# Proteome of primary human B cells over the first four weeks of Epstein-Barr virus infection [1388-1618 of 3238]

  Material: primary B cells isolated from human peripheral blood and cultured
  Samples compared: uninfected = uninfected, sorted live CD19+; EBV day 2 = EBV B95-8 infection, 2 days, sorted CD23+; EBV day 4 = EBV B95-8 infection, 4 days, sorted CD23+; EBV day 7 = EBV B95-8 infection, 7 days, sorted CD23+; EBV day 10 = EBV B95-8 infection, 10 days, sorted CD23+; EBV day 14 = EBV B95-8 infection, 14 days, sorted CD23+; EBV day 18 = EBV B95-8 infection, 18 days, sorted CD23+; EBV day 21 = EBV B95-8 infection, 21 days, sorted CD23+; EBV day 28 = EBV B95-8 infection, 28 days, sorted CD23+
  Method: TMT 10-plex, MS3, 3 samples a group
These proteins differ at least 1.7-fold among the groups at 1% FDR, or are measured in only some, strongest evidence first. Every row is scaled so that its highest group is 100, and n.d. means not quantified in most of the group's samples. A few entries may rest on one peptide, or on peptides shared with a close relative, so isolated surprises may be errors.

| Gene name | Protein id | uninfected | EBV day 2 | EBV day 4 | EBV day 7 | EBV day 10 | EBV day 14 | EBV day 18 | EBV day 21 | EBV day 28 |
| --- | --- | --- | --- | --- | --- | --- | --- | --- | --- | --- |
| C9orf78 | Q9NZ63 | 78 | 100 | 78 | 65 | 56 | 46 | 45 | 51 | 45 |
| SUN2 | Q9UH99 | 100 | 47 | 41 | 43 | 46 | 44 | 55 | 46 | 44 |
| SLC35B2 | Q8TB61 | 27 | 34 | 55 | 55 | 57 | 75 | 65 | 63 | 100 |
| MDH1 | P40925 | 100 | 69 | 44 | 45 | 49 | 51 | 53 | 51 | 51 |
| FCER2 | P06734 | 20 | 91 | 85 | 87 | 86 | 100 | 89 | 94 | 92 |
| COX18 | Q8N8Q8 | 38 | 63 | 96 | 87 | 85 | 84 | 92 | 93 | 100 |
| ERLIN1 | O75477 | 43 | 50 | 77 | 88 | 95 | 87 | 99 | 100 | 94 |
| ALDOC | P09972 | 42 | 27 | 42 | 63 | 79 | 96 | 100 | 78 | 56 |
| POGLUT1 | Q8NBL1 | 100 | 62 | 40 | 42 | 49 | 52 | 59 | 60 | 57 |
| THNSL1 | Q8IYQ7 | 100 | 70 | 56 | 57 | 55 | 51 | 47 | 44 | 42 |
| MORC2 | Q9Y6X9 | 74 | 100 | 61 | 55 | 55 | 52 | 52 | 48 | 52 |
| SCRN2 | Q96FV2 | 100 | 58 | 37 | 42 | 57 | 54 | 64 | 57 | 58 |
| GALK2 | Q01415 | 63 | 46 | 62 | 68 | 78 | 77 | 100 | 88 | 89 |
| TYW1 | Q9NV66 | 42 | 89 | 92 | 92 | 92 | 95 | 99 | 97 | 100 |
| HSPA6 | P17066 | 100 | 99 | 54 | 58 | 43 | 62 | 30 | 37 | 29 |
| VPS8 | Q8N3P4 | 100 | 58 | 42 | 47 | 51 | 54 | 55 | 51 | 51 |
| ATP1B3 | P54709 | 45 | 63 | 95 | 94 | 85 | 89 | 94 | 100 | 96 |
| MEN1 | O00255 | 100 | 81 | 48 | 44 | 41 | 41 | 40 | 42 | 42 |
| EXOC6 | Q8TAG9 | 100 | 82 | 75 | 66 | 60 | 54 | 51 | 56 | 54 |
| EIF2D | P41214 | 50 | 43 | 80 | 94 | 87 | 100 | 88 | 84 | 77 |
| ADCY7 | P51828 | 100 | 50 | 56 | 45 | 38 | 32 | 33 | 34 | 35 |
| PRKAR2A | P13861 | 100 | 63 | 43 | 45 | 48 | 43 | 46 | 44 | 37 |
| ZNF174 | Q15697 | 100 | 60 | 48 | 51 | 51 | 54 | 47 | 49 | 45 |
| ZNF146 | Q15072 | 100 | 69 | 48 | 43 | 48 | 43 | 39 | 39 | 40 |
| INO80 | Q9ULG1 | 100 | 86 | 61 | 56 | 56 | 55 | 55 | 52 | 50 |
| PPIB | P23284 | 50 | 42 | 43 | 53 | 70 | 78 | 100 | 85 | 89 |
| AUH | Q13825 | 100 | 77 | 46 | 44 | 43 | 44 | 49 | 46 | 37 |
| MSH6 | P52701 | 42 | 42 | 100 | 83 | 79 | 68 | 65 | 73 | 63 |
| IRAK4 | Q9NWZ3 | 100 | 67 | 49 | 46 | 46 | 48 | 52 | 50 | 47 |
| FBXW11 | Q9UKB1 | 100 | 75 | 42 | 42 | 36 | 44 | 38 | 41 | 45 |
| ZNG1A | Q9BRT8 | 36 | 70 | 100 | 94 | 91 | 90 | 82 | 77 | 84 |
| ATF7IP | Q6VMQ6 | 82 | 100 | 62 | 51 | 48 | 51 | 50 | 54 | 50 |
| AAGAB | Q6PD74 | 34 | 70 | 92 | 100 | 84 | 99 | 85 | 92 | 83 |
| PABPC1 | P11940 | 45 | 100 | 80 | 69 | 62 | 62 | 60 | 63 | 59 |
| RBKS | Q9H477 | 100 | 79 | 59 | 46 | 51 | 46 | 53 | 44 | 40 |
| SZT2 | Q5T011 | 100 | 61 | 50 | 46 | 48 | 48 | 50 | 52 | 54 |
| ABITRAM | Q9NX38 | 52 | 50 | 86 | 98 | 100 | 91 | 96 | 95 | 96 |
| EP400 | Q96L91 | 100 | 89 | 57 | 54 | 55 | 51 | 53 | 54 | 51 |
| RDH14 | Q9HBH5 | 100 | 75 | 50 | 48 | 46 | 52 | 48 | 47 | 49 |
| SOS2 | Q07890 | 100 | 59 | 44 | 41 | 45 | 42 | 51 | 46 | 49 |
| AGPAT3 | Q9NRZ7 | 49 | 40 | 50 | 58 | 66 | 80 | 84 | 86 | 100 |
| BRPF1 | P55201 | 100 | 83 | 62 | 57 | 56 | 53 | 52 | 53 | 52 |
| RIDA | P52758 | 45 | 35 | 48 | 57 | 62 | 70 | 75 | 78 | 100 |
| MAPKAPK2 | P49137 | 76 | 45 | 61 | 77 | 85 | 84 | 100 | 90 | 76 |
| RPRD1B | Q9NQG5 | 100 | 75 | 54 | 55 | 54 | 55 | 57 | 55 | 49 |
| YY1 | P25490 | 100 | 75 | 58 | 59 | 52 | 54 | 54 | 55 | 50 |
| CABIN1 | Q9Y6J0 | 100 | 68 | 53 | 52 | 51 | 51 | 49 | 50 | 48 |
| TRMT44 | Q8IYL2 | 36 | 100 | 74 | 70 | 70 | 68 | 60 | 67 | 65 |
| ATR | Q13535 | 45 | 68 | 100 | 88 | 79 | 78 | 74 | 76 | 73 |
| SMARCAD1 | Q9H4L7 | 41 | 100 | 93 | 74 | 68 | 60 | 61 | 69 | 58 |
| SPTLC2 | O15270 | 45 | 69 | 100 | 95 | 86 | 83 | 80 | 80 | 78 |
| EIF4A1 | P60842 | 35 | 92 | 100 | 77 | 78 | 65 | 64 | 70 | 67 |
| ARPC3 | O15145 | 100 | 59 | 49 | 48 | 49 | 48 | 52 | 47 | 45 |
| UHRF2 | Q96PU4 | 100 | 52 | 38 | 44 | 44 | 48 | 49 | 47 | 48 |
| ANXA5 | P08758 | 100 | 57 | 49 | 60 | 63 | 70 | 78 | 73 | 76 |
| STX17 | P56962 | 45 | 53 | 73 | 91 | 90 | 100 | 99 | 96 | 91 |
| RAB13 | P51153 | 42 | 48 | 88 | 91 | 92 | 100 | 89 | 99 | 95 |
| ABHD17A | Q96GS6 | 100 | 65 | 50 | 45 | 42 | 44 | 40 | 41 | 44 |
| GATD1 | Q8NB37 | 100 | 64 | 43 | 53 | 54 | 57 | 60 | 58 | 51 |
| BIRC2 | Q13490 | 49 | 72 | 85 | 92 | 100 | 96 | 99 | 92 | 89 |
| RB1 | P06400 | 38 | 62 | 97 | 100 | 93 | 85 | 93 | 95 | 90 |
| SRP54 | P61011 | 49 | 68 | 77 | 88 | 87 | 92 | 100 | 95 | 92 |
| RABEP2 | Q9H5N1 | 100 | 69 | 44 | 42 | 46 | 46 | 49 | 51 | 52 |
| CEP128 | Q6ZU80 | 61 | 46 | 65 | 78 | 89 | 94 | 100 | 91 | 90 |
| PHF23 | Q9BUL5 | 91 | 100 | 56 | 57 | 47 | 54 | 50 | 53 | 51 |
| CLASP1 | Q7Z460 | 43 | 62 | 96 | 90 | 93 | 86 | 90 | 89 | 100 |
| ERO1A | Q96HE7 | 37 | 30 | 51 | 71 | 85 | 87 | 100 | 91 | 95 |
| FASTKD2 | Q9NYY8 | 33 | 86 | 100 | 73 | 65 | 59 | 49 | 72 | 71 |
| MAF1 | Q9H063 | 100 | 66 | 56 | 52 | 52 | 47 | 49 | 46 | 44 |
| TMEM214 | Q6NUQ4 | 44 | 63 | 81 | 85 | 87 | 91 | 100 | 96 | 91 |
| DNAJB2 | P25686 | 100 | 63 | 37 | 38 | 43 | 47 | 50 | 47 | 53 |
| PUS7L | Q9H0K6 | 36 | 81 | 100 | 91 | 82 | 74 | 68 | 79 | 61 |
| LAGE3 | Q14657 | 100 | 64 | 28 | 28 | 28 | 28 | 22 | 21 | 24 |
| GNG7 | O60262 | 100 | 59 | 31 | 36 | 53 | 64 | 66 | 64 | 52 |
| IMPA1 | P29218 | 100 | 71 | 53 | 50 | 47 | 52 | 55 | 51 | 54 |
| WDFY4 | Q6ZS81 | 100 | 85 | 74 | 68 | 61 | 56 | 50 | 49 | 49 |
| LSS | P48449 | 34 | 46 | 67 | 67 | 83 | 76 | 87 | 82 | 100 |
| RMDN1 | Q96DB5 | 53 | 54 | 84 | 86 | 88 | 87 | 100 | 98 | 95 |
| RESF1 | Q9HCM1 | 100 | 94 | 57 | 50 | 42 | 39 | 35 | 38 | 37 |
| SPINDOC | Q9BUA3 | 36 | 48 | 77 | 94 | 77 | 83 | 82 | 100 | 86 |
| ZNF787 | Q6DD87 | 100 | 86 | 42 | 39 | 46 | 37 | 40 | 35 | 51 |
| JAK3 | P52333 | 39 | 100 | 85 | 71 | 67 | 73 | 56 | 68 | 60 |
| GANAB | Q14697 | 100 | 68 | 35 | 35 | 39 | 39 | 46 | 45 | 44 |
| B3GLCT | Q6Y288 | 100 | 78 | 33 | 32 | 33 | 32 | 23 | 32 | 25 |
| TRRAP | Q9Y4A5 | 100 | 76 | 60 | 58 | 58 | 57 | 55 | 58 | 57 |
| FDPS | P14324 | 42 | 62 | 92 | 100 | 91 | 91 | 100 | 83 | 86 |
| ARHGEF6 | Q15052 | 100 | 69 | 63 | 67 | 66 | 57 | 62 | 53 | 49 |
| CCDC93 | Q567U6 | 100 | 62 | 46 | 49 | 49 | 49 | 53 | 51 | 49 |
| CLNS1A | P54105 | 40 | 77 | 100 | 86 | 78 | 88 | 78 | 82 | 76 |
| ATP2B4 | P23634 | 67 | 33 | 44 | 74 | 95 | 100 | 100 | 68 | 54 |
| LSP1 | P33241 | 100 | 42 | 32 | 43 | 49 | 55 | 61 | 56 | 53 |
| MRM1 | Q6IN84 | 38 | 59 | 100 | 90 | 84 | 75 | 69 | 70 | 67 |
| HNRNPUL2 | Q1KMD3 | 100 | 65 | 48 | 54 | 55 | 54 | 59 | 55 | 56 |
| SND1 | Q7KZF4 | 49 | 67 | 69 | 77 | 84 | 90 | 97 | 100 | 96 |
| CHCHD1 | Q96BP2 | 41 | 66 | 98 | 100 | 98 | 95 | 98 | 100 | 90 |
| CARMIL1 | Q5VZK9 | 65 | 40 | 38 | 49 | 59 | 61 | 71 | 72 | 100 |
| RAB33A | Q14088 | 26 | 35 | 76 | 86 | 100 | 87 | 82 | 58 | 72 |
| MGMT | P16455 | 100 | 50 | 41 | 41 | 46 | 42 | 45 | 43 | 40 |
| SEC23B | Q15437 | 45 | 62 | 62 | 71 | 81 | 90 | 100 | 92 | 96 |
| EPB41L3 | Q9Y2J2 | 100 | 65 | 44 | 36 | 30 | 29 | 26 | 26 | 27 |
| SEPTIN11 | Q9NVA2 | 55 | 50 | 67 | 82 | 88 | 89 | 95 | 100 | 90 |
| SOD1 | P00441 | 100 | 60 | 46 | 48 | 47 | 47 | 46 | 45 | 46 |
| RABEP1 | Q15276 | 100 | 76 | 59 | 55 | 56 | 53 | 54 | 50 | 56 |
| HCFC1 | P51610 | 100 | 72 | 59 | 56 | 56 | 54 | 57 | 56 | 53 |
| TELO2 | Q9Y4R8 | 43 | 95 | 100 | 83 | 69 | 79 | 66 | 75 | 78 |
| IDE | P14735 | 50 | 65 | 90 | 87 | 93 | 84 | 99 | 98 | 100 |
| ING5 | Q8WYH8 | 100 | 89 | 73 | 64 | 52 | 59 | 41 | 47 | 48 |
| SUGT1 | Q9Y2Z0 | 46 | 67 | 100 | 92 | 87 | 93 | 87 | 88 | 85 |
| NDUFAF1 | Q9Y375 | 46 | 70 | 90 | 86 | 88 | 91 | 87 | 94 | 100 |
| REC8 | O95072 | 25 | 34 | 100 | 88 | 74 | 70 | 56 | 69 | 77 |
| GBP3 | Q9H0R5 | 43 | 45 | 73 | 91 | 100 | 89 | 84 | 81 | 72 |
| TOP3A | Q13472 | 50 | 43 | 100 | 99 | 94 | 80 | 75 | 82 | 89 |
| ACAA1 | P09110 | 56 | 43 | 63 | 77 | 88 | 93 | 91 | 88 | 100 |
| MDM4 | O15151 | 100 | 32 | 40 | 38 | 39 | 37 | 37 | 30 | 35 |
| HDAC10 | Q969S8 | 51 | 38 | 59 | 71 | 84 | 89 | 100 | 91 | 93 |
| FDXR | P22570 | 37 | 38 | 70 | 89 | 90 | 88 | 84 | 85 | 100 |
| SCPEP1 | Q9HB40 | 51 | 33 | 56 | 83 | 100 | 93 | 97 | 87 | 84 |
| BPHL | Q86WA6 | 100 | 56 | 40 | 52 | 63 | 59 | 61 | 52 | 59 |
| AGTPBP1 | Q9UPW5 | 47 | 46 | 84 | 85 | 87 | 95 | 100 | 95 | 100 |
| SFXN1 | Q9H9B4 | 56 | 45 | 74 | 83 | 90 | 93 | 100 | 96 | 85 |
| NTMT1 | Q9BV86 | 44 | 64 | 100 | 94 | 88 | 81 | 84 | 79 | 78 |
| STIM2 | Q9P246 | 100 | 60 | 59 | 60 | 55 | 49 | 51 | 47 | 41 |
| RIN3 | Q8TB24 | 100 | 89 | 68 | 65 | 57 | 53 | 46 | 42 | 36 |
| HEXB | P07686 | 60 | 45 | 58 | 70 | 77 | 93 | 100 | 93 | 97 |
| RTN4IP1 | Q8WWV3 | 100 | 55 | 42 | 44 | 47 | 44 | 43 | 43 | 41 |
| ASL | P04424 | 80 | 52 | 54 | 56 | 63 | 67 | 80 | 81 | 100 |
| RBBP5 | Q15291 | 100 | 82 | 62 | 58 | 56 | 58 | 56 | 57 | 57 |
| TTLL12 | Q14166 | 43 | 69 | 96 | 98 | 100 | 96 | 95 | 97 | 87 |
| STAT2 | P52630 | 57 | 39 | 71 | 76 | 84 | 82 | 100 | 91 | 88 |
| GMEB2 | Q9UKD1 | 100 | 60 | 44 | 42 | 47 | 41 | 50 | 43 | 44 |
| GNG5 | P63218 | 30 | 43 | 100 | 96 | 89 | 90 | 91 | 99 | 90 |
| SUCLG2 | Q96I99 | 100 | 64 | 44 | 44 | 47 | 49 | 52 | 48 | 49 |
| GPD2 | P43304 | 66 | 49 | 60 | 74 | 82 | 85 | 94 | 95 | 100 |
| SUDS3 | Q9H7L9 | 100 | 70 | 55 | 52 | 52 | 47 | 48 | 52 | 52 |
| PRKD3 | O94806 | 100 | 63 | 46 | 45 | 43 | 40 | 42 | 41 | 42 |
| RASAL1 | O95294 | 22 | 96 | 81 | 100 | 100 | 61 | 32 | 26 | 12 |
| NUMA1 | Q14980 | 100 | 57 | 48 | 49 | 54 | 50 | 52 | 49 | 49 |
| CRIP1 | P50238 | 100 | 33 | 40 | 55 | 49 | 63 | 68 | 65 | 59 |
| PGAM5 | Q96HS1 | 49 | 73 | 100 | 99 | 96 | 94 | 96 | 98 | 92 |
| TXLNA | P40222 | 40 | 90 | 100 | 90 | 81 | 80 | 76 | 90 | 76 |
| PHIP | Q8WWQ0 | 100 | 68 | 55 | 55 | 60 | 62 | 67 | 65 | 68 |
| NIPSNAP1 | Q9BPW8 | 100 | 59 | 35 | 40 | 46 | 48 | 53 | 51 | 53 |
| TBC1D10A | Q9BXI6 | 100 | 55 | 49 | 50 | 51 | 54 | 56 | 55 | 60 |
| ALDH6A1 | Q02252 | 100 | 55 | 36 | 46 | 52 | 52 | 57 | 54 | 57 |
| MTMR12 | Q9C0I1 | 100 | 71 | 57 | 55 | 55 | 53 | 56 | 51 | 49 |
| DECR2 | Q9NUI1 | 28 | 51 | 100 | 79 | 79 | 74 | 79 | 83 | 63 |
| PGAM1 | P18669 | 59 | 44 | 65 | 83 | 89 | 97 | 100 | 92 | 85 |
| DGKZ | Q13574 | 53 | 49 | 61 | 78 | 91 | 92 | 100 | 93 | 95 |
| PA2G4 | Q9UQ80 | 48 | 71 | 100 | 96 | 97 | 81 | 86 | 81 | 74 |
| KIF13B | Q9NQT8 | 52 | 55 | 56 | 67 | 72 | 81 | 95 | 89 | 100 |
| FUCA1 | P04066 | 37 | 36 | 52 | 58 | 68 | 79 | 87 | 100 | 97 |
| AKR1B1 | P15121 | 100 | 60 | 48 | 49 | 50 | 46 | 50 | 46 | 46 |
| CTNND1 | O60716 | 48 | 56 | 94 | 100 | 99 | 99 | 93 | 94 | 91 |
| ANKRD44 | Q8N8A2 | 100 | 63 | 49 | 52 | 57 | 51 | 56 | 49 | 49 |
| BCOR | Q6W2J9 | 100 | 53 | 45 | 40 | 49 | 44 | 41 | 44 | 41 |
| S100A4 | P26447 | 96 | 50 | 48 | 80 | 100 | 86 | 56 | 51 | 30 |
| SEMA4B | Q9NPR2 | 100 | 28 | 61 | 49 | 58 | 53 | 61 | 54 | 61 |
| NCOR1 | O75376 | 100 | 74 | 51 | 52 | 51 | 46 | 45 | 45 | 50 |
| SLCO4A1 | Q96BD0 | 32 | 68 | 100 | 99 | 95 | 76 | 62 | 68 | 60 |
| MTA3 | Q9BTC8 | 41 | 45 | 81 | 80 | 87 | 87 | 99 | 100 | 93 |
| HJURP | Q8NCD3 | 31 | 33 | 96 | 100 | 87 | 98 | 69 | 97 | 94 |
| VAV2 | P52735 | 100 | 55 | 42 | 48 | 51 | 51 | 52 | 54 | 51 |
| NISCH | Q9Y2I1 | 100 | 65 | 45 | 44 | 42 | 39 | 39 | 37 | 37 |
| YME1L1 | Q96TA2 | 39 | 100 | 93 | 74 | 68 | 68 | 59 | 71 | 69 |
| HDGFL3 | Q9Y3E1 | 69 | 47 | 38 | 41 | 49 | 67 | 84 | 93 | 100 |
| FLOT2 | Q14254 | 100 | 61 | 55 | 57 | 54 | 44 | 43 | 41 | 37 |
| YTHDF2 | Q9Y5A9 | 43 | 100 | 82 | 77 | 67 | 70 | 62 | 74 | 61 |
| GSN | P06396 | 93 | 64 | 24 | 34 | 60 | 63 | 80 | 79 | 100 |
| GMEB1 | Q9Y692 | 100 | 68 | 45 | 44 | 46 | 44 | 47 | 42 | 41 |
| EMSY | Q7Z589 | 100 | 64 | 57 | 50 | 51 | 52 | 57 | 50 | 56 |
| TTC17 | Q96AE7 | 41 | 59 | 85 | 84 | 80 | 87 | 88 | 100 | 85 |
| ATAD2 | Q6PL18 | 40 | 38 | 100 | 94 | 87 | 85 | 77 | 91 | 84 |
| LRCH4 | O75427 | 100 | 60 | 49 | 44 | 48 | 46 | 47 | 48 | 43 |
| SEMA7A | O75326 | 28 | 100 | 44 | 46 | 56 | 73 | 64 | 69 | 91 |
| GMPPA | Q96IJ6 | 50 | 40 | 58 | 64 | 71 | 85 | 100 | 92 | 96 |
| CORO1C | Q9ULV4 | 85 | 53 | 68 | 80 | 89 | 90 | 100 | 93 | 95 |
| PHC2 | Q8IXK0 | 100 | 73 | 62 | 63 | 54 | 50 | 47 | 45 | 48 |
| EIF2A | Q9BY44 | 45 | 81 | 100 | 89 | 87 | 95 | 86 | 86 | 84 |
| THADA | Q6YHU6 | 45 | 100 | 97 | 85 | 75 | 79 | 71 | 75 | 73 |
| SFMBT1 | Q9UHJ3 | 83 | 100 | 98 | 76 | 63 | 56 | 51 | 52 | 48 |
| ING4 | Q9UNL4 | 100 | 50 | 50 | 51 | 50 | 42 | 46 | 41 | 42 |
| SYNJ2BP | P57105 | 42 | 55 | 75 | 90 | 96 | 95 | 100 | 95 | 94 |
| ABCC4 | O15439 | 39 | 47 | 61 | 59 | 67 | 78 | 80 | 86 | 100 |
| RIPK1 | Q13546 | 100 | 69 | 55 | 47 | 44 | 48 | 51 | 43 | 46 |
| BPGM | P07738 | 100 | 64 | 42 | 54 | 61 | 71 | 73 | 73 | 87 |
| CHST12 | Q9NRB3 | 26 | 36 | 39 | 45 | 57 | 68 | 83 | 79 | 100 |
| RAB22A | Q9UL26 | 100 | 74 | 47 | 43 | 45 | 42 | 49 | 48 | 52 |
| ZBTB7A | O95365 | 85 | 100 | 56 | 55 | 41 | 39 | 43 | 44 | 32 |
| NCKAP1L | P55160 | 100 | 68 | 52 | 52 | 51 | 52 | 50 | 49 | 48 |
| TRABD | Q9H4I3 | 42 | 51 | 80 | 74 | 85 | 79 | 91 | 100 | 92 |
| TLR9 | Q9NR96 | 88 | 100 | 81 | 60 | 54 | 53 | 47 | 47 | 51 |
| GOSR1 | O95249 | 48 | 67 | 75 | 81 | 86 | 100 | 91 | 100 | 96 |
| MAP3K1 | Q13233 | 100 | 66 | 61 | 49 | 47 | 44 | 43 | 41 | 45 |
| NADK2 | Q4G0N4 | 100 | 73 | 59 | 53 | 55 | 46 | 47 | 41 | 41 |
| DNAJB11 | Q9UBS4 | 48 | 46 | 47 | 56 | 77 | 82 | 98 | 87 | 100 |
| SINHCAF | Q9NP50 | 52 | 100 | 51 | 48 | 42 | 40 | 43 | 39 | 42 |
| OPA1 | O60313 | 100 | 72 | 53 | 50 | 51 | 55 | 53 | 51 | 52 |
| COX17 | Q14061 | 44 | 82 | 90 | 89 | 84 | 89 | 95 | 96 | 100 |
| BOD1L1 | Q8NFC6 | 100 | 91 | 66 | 60 | 57 | 55 | 56 | 55 | 56 |
| CTU2 | Q2VPK5 | 44 | 89 | 100 | 86 | 83 | 76 | 72 | 74 | 81 |
| LYSMD2 | Q8IV50 | 78 | 100 | 55 | 51 | 49 | 49 | 40 | 40 | 44 |
| NAP1L1 | P55209 | 35 | 100 | 59 | 56 | 46 | 53 | 44 | 47 | 50 |
| CEP97 | Q8IW35 | 46 | 71 | 100 | 87 | 82 | 95 | 94 | 92 | 90 |
| ANXA11 | P50995 | 100 | 54 | 43 | 48 | 53 | 57 | 62 | 60 | 65 |
| ATRX | P46100 | 100 | 63 | 49 | 52 | 51 | 51 | 52 | 51 | 51 |
| SLFN5 | Q08AF3 | 44 | 44 | 61 | 86 | 87 | 87 | 100 | 88 | 81 |
| ASPH | Q12797 | 100 | 52 | 29 | 29 | 28 | 36 | 30 | 39 | 52 |
| LENG1 | Q96BZ8 | 100 | 77 | 56 | 53 | 50 | 45 | 46 | 46 | 49 |
| CIRBP | Q14011 | 100 | 87 | 56 | 53 | 51 | 51 | 54 | 59 | 53 |
| LACTB | P83111 | 100 | 62 | 32 | 33 | 35 | 45 | 48 | 45 | 56 |
| ZFP36L2 | P47974 | 100 | 88 | 60 | 45 | 38 | 40 | 37 | 45 | 46 |
| EVL | Q9UI08 | 100 | 71 | 52 | 52 | 58 | 51 | 50 | 43 | 42 |
| GPX7 | Q96SL4 | 70 | 64 | 93 | 99 | 100 | 75 | 64 | 53 | 48 |
| GLTP | Q9NZD2 | 100 | 64 | 48 | 47 | 45 | 45 | 53 | 47 | 47 |
| ZFYVE19 | Q96K21 | 60 | 39 | 86 | 88 | 95 | 89 | 100 | 92 | 97 |
| JADE3 | Q92613 | 66 | 81 | 100 | 77 | 63 | 44 | 39 | 34 | 33 |
| TBXAS1 | P24557 | 62 | 42 | 36 | 43 | 56 | 76 | 93 | 87 | 100 |
| NLN | Q9BYT8 | 44 | 68 | 98 | 94 | 94 | 95 | 89 | 91 | 100 |
| RIF1 | Q5UIP0 | 30 | 70 | 100 | 74 | 60 | 54 | 51 | 58 | 56 |
| IKBKB | O14920 | 100 | 60 | 49 | 51 | 53 | 53 | 59 | 60 | 58 |
| OARD1 | Q9Y530 | 100 | 55 | 57 | 54 | 52 | 48 | 52 | 47 | 46 |
| CDC123 | O75794 | 31 | 100 | 89 | 64 | 55 | 54 | 48 | 58 | 51 |
| RFC5 | P40937 | 57 | 46 | 98 | 100 | 87 | 81 | 83 | 78 | 82 |
| C5orf24 | Q7Z6I8 | 100 | 90 | 51 | 49 | 48 | 49 | 48 | 47 | 48 |
| DCTD | P32321 | 39 | 38 | 63 | 89 | 91 | 93 | 100 | 99 | 92 |
| TSPAN31 | Q12999 | 100 | 61 | 32 | 39 | 55 | 61 | 66 | 61 | 70 |
| CAB39L | Q9H9S4 | 84 | 50 | 36 | 43 | 53 | 69 | 92 | 100 | 83 |
| ZBTB17 | Q13105 | 100 | 80 | 50 | 43 | 41 | 42 | 43 | 42 | 48 |
| SEPTIN1 | Q8WYJ6 | 100 | 72 | 44 | 50 | 55 | 54 | 52 | 45 | 47 |
| REL | Q04864 | 80 | 100 | 78 | 79 | 71 | 62 | 64 | 57 | 45 |
| EHBP1 | Q8NDI1 | 44 | 63 | 89 | 85 | 93 | 92 | 96 | 90 | 100 |